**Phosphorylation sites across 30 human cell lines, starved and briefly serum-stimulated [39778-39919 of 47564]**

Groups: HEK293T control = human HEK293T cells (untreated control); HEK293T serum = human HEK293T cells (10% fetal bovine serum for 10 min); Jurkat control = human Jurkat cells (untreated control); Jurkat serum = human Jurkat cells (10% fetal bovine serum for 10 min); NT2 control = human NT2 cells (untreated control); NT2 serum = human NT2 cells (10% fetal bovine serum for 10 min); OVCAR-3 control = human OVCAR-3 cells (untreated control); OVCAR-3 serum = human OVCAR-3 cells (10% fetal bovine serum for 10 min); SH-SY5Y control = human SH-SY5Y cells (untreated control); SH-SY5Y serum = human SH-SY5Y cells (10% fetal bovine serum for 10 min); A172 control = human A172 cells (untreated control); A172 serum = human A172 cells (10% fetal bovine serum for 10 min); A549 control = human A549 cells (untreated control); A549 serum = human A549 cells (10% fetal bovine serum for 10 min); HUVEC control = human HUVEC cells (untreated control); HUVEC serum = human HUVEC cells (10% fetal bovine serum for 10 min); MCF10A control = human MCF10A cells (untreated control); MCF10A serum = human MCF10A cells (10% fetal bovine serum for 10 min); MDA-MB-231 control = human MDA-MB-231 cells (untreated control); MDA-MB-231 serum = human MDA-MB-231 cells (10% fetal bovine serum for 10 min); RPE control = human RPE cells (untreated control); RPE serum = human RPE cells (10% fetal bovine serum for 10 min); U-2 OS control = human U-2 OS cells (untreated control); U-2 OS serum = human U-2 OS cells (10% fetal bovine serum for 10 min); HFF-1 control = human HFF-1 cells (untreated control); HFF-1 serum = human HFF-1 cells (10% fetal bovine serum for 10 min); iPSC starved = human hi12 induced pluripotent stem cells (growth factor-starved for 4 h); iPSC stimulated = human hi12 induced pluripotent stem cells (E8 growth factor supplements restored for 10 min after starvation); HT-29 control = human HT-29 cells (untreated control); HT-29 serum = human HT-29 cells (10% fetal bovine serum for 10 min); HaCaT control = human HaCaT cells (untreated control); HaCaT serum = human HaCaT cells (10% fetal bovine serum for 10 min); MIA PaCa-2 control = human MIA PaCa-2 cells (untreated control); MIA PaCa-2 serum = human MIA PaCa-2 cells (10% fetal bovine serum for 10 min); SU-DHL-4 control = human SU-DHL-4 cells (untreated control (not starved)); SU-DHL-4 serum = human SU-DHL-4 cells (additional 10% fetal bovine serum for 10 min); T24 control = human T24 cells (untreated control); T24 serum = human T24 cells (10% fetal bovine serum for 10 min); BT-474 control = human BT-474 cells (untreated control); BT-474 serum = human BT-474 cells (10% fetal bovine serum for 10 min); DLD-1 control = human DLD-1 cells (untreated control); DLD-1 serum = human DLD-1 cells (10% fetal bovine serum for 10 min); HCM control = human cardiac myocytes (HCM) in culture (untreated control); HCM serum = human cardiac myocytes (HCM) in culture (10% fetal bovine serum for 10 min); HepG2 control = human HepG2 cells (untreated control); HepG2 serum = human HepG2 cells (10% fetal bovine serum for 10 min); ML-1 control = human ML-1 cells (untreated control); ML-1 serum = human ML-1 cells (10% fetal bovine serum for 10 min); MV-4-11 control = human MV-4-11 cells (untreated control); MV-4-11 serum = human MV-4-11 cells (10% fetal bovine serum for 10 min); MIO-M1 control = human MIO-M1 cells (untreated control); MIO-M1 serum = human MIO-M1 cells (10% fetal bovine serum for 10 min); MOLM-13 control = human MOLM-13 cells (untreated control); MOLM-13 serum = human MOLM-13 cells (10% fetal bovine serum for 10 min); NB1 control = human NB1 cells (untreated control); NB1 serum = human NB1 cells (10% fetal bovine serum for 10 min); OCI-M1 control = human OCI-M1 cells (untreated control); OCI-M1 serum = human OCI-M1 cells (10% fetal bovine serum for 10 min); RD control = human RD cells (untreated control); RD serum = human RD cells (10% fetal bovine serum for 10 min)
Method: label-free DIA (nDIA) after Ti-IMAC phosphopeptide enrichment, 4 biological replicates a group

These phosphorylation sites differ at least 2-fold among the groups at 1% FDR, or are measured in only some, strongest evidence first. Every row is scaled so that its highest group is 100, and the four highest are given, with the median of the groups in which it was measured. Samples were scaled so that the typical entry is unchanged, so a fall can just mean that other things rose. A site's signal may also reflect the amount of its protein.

CDR2L S389 [Q86X02] | OVCAR-3 serum (100), OVCAR-3 control (33), NB1 control (7), NB1 serum (6)
EPS15 T683 [P42566] | HCM control (100), SU-DHL-4 serum (50), HCM serum (8), SU-DHL-4 control (4)
PURG S163 [Q9UJV8] | A172 control (100), A172 serum (84), U-2 OS serum (54), U-2 OS control (54), median of 6 (54)
ARHGEF12 T1270 [Q9NZN5] | OCI-M1 serum (100), OCI-M1 control (98), OVCAR-3 serum (14), OVCAR-3 control (4)
C2orf49 T92 [Q9BVC5] | T24 control (100), NB1 control (81), T24 serum (73), MDA-MB-231 serum (68), median of 10 (45)
TTF1 S253 [Q15361] | Jurkat serum (100), U-2 OS serum (93), U-2 OS control (58), MOLM-13 control (56), median of 8 (51)
PKP4 Y114 [Q99569] | MCF10A control (100), MCF10A serum (61), DLD-1 control (10), DLD-1 serum (10)
RAB1B S111 [Q9H0U4] | BT-474 serum (100), BT-474 control (45), MV-4-11 serum (35), MOLM-13 serum (26), median of 6 (26)
MACF1 S4476 [Q9UPN3] | iPSC stimulated (100), iPSC starved (3)
RUVBL2 Y172 [Q9Y230] | MV-4-11 serum (100), MV-4-11 control (66), SU-DHL-4 serum (38), SU-DHL-4 control (30), median of 8 (30)
NCOR1 S1450 [O75376] | ML-1 serum (100), T24 serum (99), MIO-M1 serum (95), MDA-MB-231 serum (74), median of 22 (30)
PFN1 T44 [P07737] | OCI-M1 control (100), A549 serum (64), OCI-M1 serum (41), A549 control (2)
PPP1R13L S119 [Q8WUF5] | MCF10A serum (100), MDA-MB-231 serum (67), MCF10A control (13), MDA-MB-231 control (3)
PDLIM2 T91 [Q96JY6] | HCM serum (100), HT-29 serum (23), HT-29 control (15), HCM control (4)
CPPED1 T133 [Q9BRF8] | HepG2 serum (100), HepG2 control (71), MOLM-13 control (33), MOLM-13 serum (29), median of 8 (27)
PLEKHG3 T1156 [A1L390] | RPE serum (100), T24 control (84), T24 serum (40), RPE control (3)
PATJ T111 [Q8NI35] | DLD-1 control (100), DLD-1 serum (97), HT-29 serum (15), HT-29 control (7)
MKI67 S2173 [P46013] | HT-29 control (100), MIO-M1 control (72), MOLM-13 serum (44), MIO-M1 serum (18), median of 6 (18)
GAREM2 T755 [Q75VX8] | MV-4-11 control (100), MV-4-11 serum (6)
NCBP2AS2 S61 [Q69YL0] | NB1 serum (100), RD serum (95), NB1 control (76), RD control (68), median of 6 (68)
GSPT2 T81 [Q8IYD1] | NT2 serum (100), NT2 control (17), SH-SY5Y serum (12), SH-SY5Y control (5)
TMEM39B S482 [Q9GZU3] | U-2 OS serum (100), U-2 OS control (82), OVCAR-3 control (26), ML-1 control (18), median of 8 (16)
JAZF1 T117 [Q86VZ6] | NB1 serum (100), NB1 control (25), iPSC stimulated (21), U-2 OS serum (15), median of 6 (15)
VARS2 S27 [Q5ST30] | DLD-1 serum (100), DLD-1 control (96), U-2 OS serum (9), U-2 OS control (8), median of 6 (8)
PDLIM1 S239 [O00151] | HaCaT control (100), HaCaT serum (69), DLD-1 serum (10), DLD-1 control (7)
HLTF S400 [Q14527] | SH-SY5Y serum (100), SH-SY5Y control (7), MOLM-13 control (6), MOLM-13 serum (3)
ABCC1 Y920 [P33527] | SU-DHL-4 serum (100), SU-DHL-4 control (4)
PRKCI T564 [P41743] | U-2 OS serum (100), U-2 OS control (8), iPSC stimulated (6), iPSC starved (2)
HNRNPU Y473 [Q00839] | MOLM-13 serum (100), MOLM-13 control (96), MV-4-11 serum (67), OCI-M1 control (52), median of 8 (50)
SVIL S56 [O95425] | HCM serum (100), RPE serum (52), HaCaT serum (44), HCM control (18), median of 6 (18)
TJP1 S53 [Q07157] | iPSC stimulated (100), iPSC starved (92), DLD-1 control (57), NT2 serum (46), median of 8 (33)
RSBN1 S716 [Q5VWQ0] | MV-4-11 serum (100), MV-4-11 control (89), SU-DHL-4 serum (55), SU-DHL-4 control (42), median of 10 (32)
HNRNPH1 Y306 [P31943] | SU-DHL-4 serum (100), SU-DHL-4 control (94), MOLM-13 serum (60), MOLM-13 control (53), median of 8 (43)
PAK1 S21 [Q13153] | OVCAR-3 serum (100), OVCAR-3 control (70), DLD-1 serum (23), iPSC starved (15), median of 6 (15)
EIF3I T219 [Q13347] | OCI-M1 serum (100), OCI-M1 control (72), MOLM-13 serum (36), MOLM-13 control (4)
JMJD1C S1029 [Q15652] | BT-474 control (100), RD control (99), RD serum (76), HT-29 control (40), median of 8 (31)
GPR39 S256 [O43194] | RPE serum (100), RPE control (4)
DUSP6 Y363 [Q16828] | HepG2 serum (100), HCM control (86), HCM serum (29), HepG2 control (12)
HECW2 S909 [Q9P2P5] | HUVEC serum (100), HUVEC control (4)
MKI67 S2177 [P46013] | HEK293T control (100), HEK293T serum (95), HCM serum (18), HCM control (3)
DCAF15 T368 [Q66K64] | A549 serum (100), A549 control (60), T24 serum (20), HT-29 control (16), median of 6 (16)
ZNF462 T1013 [Q96JM2] | OVCAR-3 control (100), OVCAR-3 serum (64), iPSC starved (8), iPSC stimulated (5)
IRS2 S30 [Q9Y4H2] | OVCAR-3 control (100), OVCAR-3 serum (83), ML-1 serum (18), ML-1 control (10)
AFAP1L2 S35 [Q8N4X5] | BT-474 serum (100), BT-474 control (91), DLD-1 control (12), DLD-1 serum (6)
AKAP10 S202 [O43572] | HCM control (100), HCM serum (98), A549 control (43), MV-4-11 serum (34), median of 8 (22)
FAM120C S690 [Q9NX05] | Jurkat serum (100), BT-474 serum (100), Jurkat control (98), BT-474 control (61), median of 16 (40)
PRRC2B S1789 [Q5JSZ5] | iPSC stimulated (100), MIO-M1 control (58), HUVEC control (30), MIO-M1 serum (17), median of 8 (15)
EIF1AD S55 [Q8N9N8] | MIO-M1 serum (100), NB1 serum (38), MIO-M1 control (5), NB1 control (5), median of 6 (5)
TET2 S817 [Q6N021] | MOLM-13 control (100), MOLM-13 serum (69), BT-474 serum (48), BT-474 control (46), median of 6 (46)
ILKAP S379 [Q9H0C8] | MOLM-13 serum (100), MOLM-13 control (7)
KHSRP S184 [Q92945] | MIA PaCa-2 control (100), RD control (87), RD serum (79), A172 control (68), median of 36 (27)
BRF1 S566 [Q92994] | U-2 OS serum (100), U-2 OS control (36), iPSC starved (11), iPSC stimulated (7), median of 6 (7)
CCDC102A S194 [Q96A19] | U-2 OS control (100), U-2 OS serum (79), SU-DHL-4 serum (44), RD serum (42), median of 10 (31)
CSDE1 S419 [O75534] | SU-DHL-4 control (100), SU-DHL-4 serum (72), MOLM-13 serum (18), MOLM-13 control (6)
C1orf216 S62 [Q8TAB5] | DLD-1 control (100), DLD-1 serum (4)
RCC1L Y267 [Q96I51] | OCI-M1 control (100), OCI-M1 serum (3)
QSER1 S991 [Q2KHR3] | A549 serum (100), RD serum (75), NT2 serum (71), Jurkat control (70), median of 22 (32)
N4BP2 S724 [Q86UW6] | OCI-M1 control (100), MOLM-13 serum (77), OCI-M1 serum (74), MV-4-11 serum (73), median of 10 (52)
CADM3 S388 [Q8N126] | HUVEC control (100), HUVEC serum (51), U-2 OS serum (19), U-2 OS control (4)
PPP1R9B S241 and/or S245 [Q96SB3] | A172 control (100), A172 serum (92), T24 control (85), T24 serum (63), median of 6 (63)
RCSD1 T37 [Q6JBY9] | MV-4-11 control (100), SU-DHL-4 control (87), MOLM-13 serum (86), MV-4-11 serum (74), median of 12 (56)
FANCD2 S35 [Q9BXW9] | NT2 serum (100), NT2 control (61), DLD-1 control (14), DLD-1 serum (8)
MAML1 S321 [Q92585] | DLD-1 control (100), ML-1 serum (25), ML-1 control (5), DLD-1 serum (3)
CFDP1 S221 [Q9UEE9] | HaCaT serum (100), MV-4-11 control (84), MV-4-11 serum (80), MOLM-13 control (43), median of 6 (43)
LPCAT4 S21 [Q643R3] | MCF10A control (100), MCF10A serum (95), HT-29 serum (84), RD serum (68), median of 10 (40)
PDCD6IP T741 [Q8WUM4] | OVCAR-3 control (100), DLD-1 control (85), OVCAR-3 serum (68), MDA-MB-231 serum (54), median of 20 (14)
USP43 Y835 [Q70EL4] | BT-474 control (100), BT-474 serum (85), MCF10A serum (63), MCF10A control (3)
NRP1 Y899 [O14786] | HCM serum (100), HCM control (89), HUVEC serum (55), HUVEC control (5)
SENP2 S123 [Q9HC62] | NT2 control (100), HT-29 serum (87), HT-29 control (60), NT2 serum (56), median of 12 (46)
PTPN9 S592 [P43378] | SU-DHL-4 control (100), SU-DHL-4 serum (68), MOLM-13 serum (11), MOLM-13 control (10)
PSIP1 S62 [O75475] | iPSC stimulated (100), iPSC starved (84), OVCAR-3 control (31), NT2 control (22), median of 6 (22)
AKAP17A S499 [Q02040] | SU-DHL-4 serum (100), SU-DHL-4 control (83), MIA PaCa-2 control (66), MIA PaCa-2 serum (54), median of 8 (20)
TBKBP1 S463 [A7MCY6] | NT2 serum (100), MIA PaCa-2 control (47), NT2 control (11), MIA PaCa-2 serum (2)
PHLPP1 S1526 [O60346] | MV-4-11 control (100), MV-4-11 serum (78), iPSC starved (40), iPSC stimulated (40), median of 8 (31)
PRICKLE3 T471 [O43900] | A549 serum (100), MCF10A serum (59), A549 control (50), U-2 OS control (50), median of 10 (41)
PER1 S979 [O15534] | MCF10A serum (100), MCF10A control (83), MOLM-13 control (67), MOLM-13 serum (60), median of 12 (44)
RGS7BP S19 [Q6MZT1] | HEK293T control (100), HEK293T serum (3)
HSPD1 S410 [P10809] | Jurkat control (100), Jurkat serum (4)
DBN1 S324 [Q16643] | ML-1 control (100), ML-1 serum (38), Jurkat control (12), Jurkat serum (8), median of 6 (8)
ELFN2 Y743 [Q5R3F8] | RPE serum (100), A549 control (94), A172 serum (63), A549 serum (37), median of 8 (25)
HSPA5 T85 [P11021] | HFF-1 control (100), HFF-1 serum (73), HT-29 serum (35), BT-474 serum (32), median of 8 (30)
GPATCH8 S766 [Q9UKJ3] | HaCaT control (100), HaCaT serum (3)
SHROOM3 S652 [Q8TF72] | OVCAR-3 control (100), RPE serum (87), OVCAR-3 serum (41), ML-1 serum (30), median of 6 (30)
CC2D1A T204 [Q6P1N0] | OCI-M1 control (100), HUVEC control (95), HUVEC serum (93), A172 serum (92), median of 8 (83)
MAP2 T1628 [P11137] | SH-SY5Y serum (100), NT2 serum (36), SH-SY5Y control (8), NT2 control (3)
ZNF326 S270 [Q5BKZ1] | HEK293T control (100), HEK293T serum (4)
FBLN1 S147 [P23142] | HFF-1 control (100), HFF-1 serum (47), HCM serum (6), HCM control (5)
EPPK1 T4243 [P58107] | HT-29 serum (100), T24 control (81), HT-29 control (70), T24 serum (52), median of 6 (52)
SLX9 Y206 [Q9NSI2] | NT2 control (100), NT2 serum (35), HaCaT control (4), HaCaT serum (3)
LUC7L2 T23 [Q9Y383] | A549 serum (100), MIO-M1 serum (59), A549 control (25), MIO-M1 control (4)
SIRT1 S571 [Q96EB6] | OVCAR-3 serum (100), Jurkat control (94), OVCAR-3 control (73), HaCaT serum (43), median of 6 (43)
SLTM S93 [Q9NWH9] | U-2 OS serum (100), U-2 OS control (3)
RELCH S243 [Q9P260] | ML-1 control (100), NT2 control (58), ML-1 serum (9), NT2 serum (6)
TASOR2 S343 [Q5VWN6] | A549 control (100), A549 serum (5)
TIMM21 S245 [Q9BVV7] | OCI-M1 serum (100), MOLM-13 serum (96), OCI-M1 control (90), MOLM-13 control (60), median of 8 (56)
FNDC3A Y697 [Q9Y2H6] | MDA-MB-231 serum (100), RD control (87), RD serum (35), MDA-MB-231 control (34), median of 6 (34)
TRPM7 T1405 [Q96QT4] | HFF-1 control (100), HFF-1 serum (8)
LAD1 S49 [O00515] | MCF10A control (100), HaCaT control (82), OVCAR-3 control (76), HaCaT serum (72), median of 8 (68)
DVL1 S119 [O14640] | OVCAR-3 control (100), HFF-1 serum (94), OVCAR-3 serum (73), RPE control (70), median of 10 (45)
TRIM24 S664 [O15164] | SU-DHL-4 control (100), SU-DHL-4 serum (3)
RAPGEF2 Y1200 [Q9Y4G8] | MIO-M1 serum (100), NB1 serum (75), MDA-MB-231 serum (71), A172 serum (40), median of 10 (27)
ESYT1 T116 [Q9BSJ8] | T24 serum (100), T24 control (4)
PABPC1 S322 [P11940] | MOLM-13 serum (100), MOLM-13 control (90), MV-4-11 serum (43), MV-4-11 control (19), median of 6 (19)
SUPT16H S679 [Q9Y5B9] | SU-DHL-4 control (100), SU-DHL-4 serum (67), MOLM-13 serum (18), OCI-M1 serum (10), median of 6 (10)
AAAS Y31 [Q9NRG9] | A549 serum (100), MIA PaCa-2 serum (95), A549 control (62), MIA PaCa-2 control (60), median of 10 (25)
NEDD4L Y380 [Q96PU5] | OVCAR-3 control (100), OVCAR-3 serum (65), iPSC starved (47), iPSC stimulated (5)
HUWE1 S3555 [Q7Z6Z7] | OVCAR-3 control (100), OVCAR-3 serum (96), NT2 control (35), NT2 serum (7)
PTPN21 S861 [Q16825] | HFF-1 serum (100), U-2 OS control (37), RD serum (34), U-2 OS serum (32), median of 16 (18)
NOB1 T121 [Q9ULX3] | DLD-1 serum (100), MV-4-11 serum (93), MV-4-11 control (55), OCI-M1 serum (37), median of 10 (17)
NFATC2IP S283 [Q8NCF5] | SU-DHL-4 serum (100), SU-DHL-4 control (84), T24 control (70), DLD-1 control (61), median of 14 (15)
MIS18BP1 T1024 [Q6P0N0] | MOLM-13 control (100), MOLM-13 serum (96), OCI-M1 serum (69), OCI-M1 control (65), median of 10 (57)
TMEM63B S102 [Q5T3F8] | HCM serum (100), OVCAR-3 serum (71), HCM control (57), HUVEC serum (55), median of 12 (38)
DVL1 S115 [O14640] | OVCAR-3 control (100), HFF-1 serum (94), OVCAR-3 serum (73), RPE control (70), median of 10 (45)
RBM34 S99 [P42696] | A549 serum (100), BT-474 control (93), HEK293T control (71), MIA PaCa-2 serum (68), median of 24 (27)
CEP72 S394 [Q9P209] | Jurkat control (100), Jurkat serum (76), HaCaT control (32), HaCaT serum (3)
PCYT1B S323 [Q9Y5K3] | iPSC starved (100), NT2 control (36), SH-SY5Y control (32), OCI-M1 serum (31), median of 10 (23)
DOCK10 S28 [Q96BY6] | HFF-1 control (100), RD serum (91), RD control (76), HFF-1 serum (12)
PRDM4 S796 [Q9UKN5] | U-2 OS control (100), U-2 OS serum (76), RD serum (34), RD control (13), median of 6 (13)
ESD S214 [P10768] | MOLM-13 control (100), NB1 control (83), MOLM-13 serum (73), MIA PaCa-2 serum (62), median of 8 (52)
PHLPP1 S450 [O60346] | NT2 control (100), NT2 serum (79), HEK293T control (70), SH-SY5Y control (62), median of 8 (51)
MPDZ S1249 [O75970] | NT2 control (100), MIO-M1 serum (98), MDA-MB-231 control (80), SH-SY5Y serum (67), median of 14 (45)
TNIK S936 [Q9UKE5] | NB1 serum (100), U-2 OS serum (83), U-2 OS control (82), RPE control (44), median of 8 (13)
PSMD2 T132 [Q13200] | MIO-M1 serum (100), MIO-M1 control (55), RD control (32), RD serum (25), median of 6 (25)
SLAMF6 S278 [Q96DU3] | Jurkat control (100), Jurkat serum (99), SU-DHL-4 serum (36), SU-DHL-4 control (35), median of 6 (35)
RBBP4 T144 [Q09028] | MIA PaCa-2 serum (100), MOLM-13 serum (86), NB1 control (83), MOLM-13 control (77), median of 14 (42)
ANK3 S1702 [Q12955] | HCM serum (100), HCM control (83), OVCAR-3 control (70), NB1 serum (53), median of 6 (53)
VAV2 S639 [P52735] | OVCAR-3 serum (100), T24 serum (84), T24 control (35), HT-29 control (27), median of 12 (19)
PDLIM4 T122 [P50479] | ML-1 serum (100), ML-1 control (6)
STARD13 T345 [Q9Y3M8] | HUVEC serum (100), HUVEC control (6)
NUP98 Y659 [P52948] | U-2 OS control (100), OCI-M1 control (85), MDA-MB-231 serum (83), MDA-MB-231 control (82), median of 16 (45)
SOWAHB S454 [A6NEL2] | HT-29 serum (100), HT-29 control (98), OVCAR-3 control (49), OVCAR-3 serum (31), median of 8 (30)
TRAK1 T714 [Q9UPV9] | SU-DHL-4 control (100), HepG2 control (89), RPE control (77), SU-DHL-4 serum (77), median of 16 (34)
ANK2 S3362 [Q01484] | NB1 serum (100), NB1 control (63), OVCAR-3 serum (48), OVCAR-3 control (7)
MYCT1 S108 [Q8N699] | HUVEC serum (100), HUVEC control (64), HCM control (8), HCM serum (6)
SLX4 S1087 [Q8IY92] | NT2 serum (100), NT2 control (68), HEK293T serum (42), HEK293T control (33), median of 6 (33)
EPHA7 Y791 [Q15375] | RD serum (100), RD control (98), HEK293T serum (44), HEK293T control (38), median of 8 (24)
CCM2 T241 [Q9BSQ5] | Jurkat control (100), HaCaT control (66), Jurkat serum (42), HaCaT serum (5)
PROM2 S815 [Q8N271] | MCF10A serum (100), MCF10A control (63), HaCaT control (11), HaCaT serum (11), median of 6 (11)
EXOC4 T937 [Q96A65] | HCM control (100), HCM serum (89), Jurkat serum (42), SH-SY5Y control (41), median of 12 (25)
LMTK2 S617 [Q8IWU2] | MCF10A serum (100), MCF10A control (3)
CNTRL S1072 [Q7Z7A1] | SU-DHL-4 control (100), SU-DHL-4 serum (63), MV-4-11 control (35), MV-4-11 serum (21), median of 6 (21)
ABCB7 S743 [O75027] | MV-4-11 serum (100), MV-4-11 control (75), OCI-M1 control (57), OCI-M1 serum (43), median of 12 (25)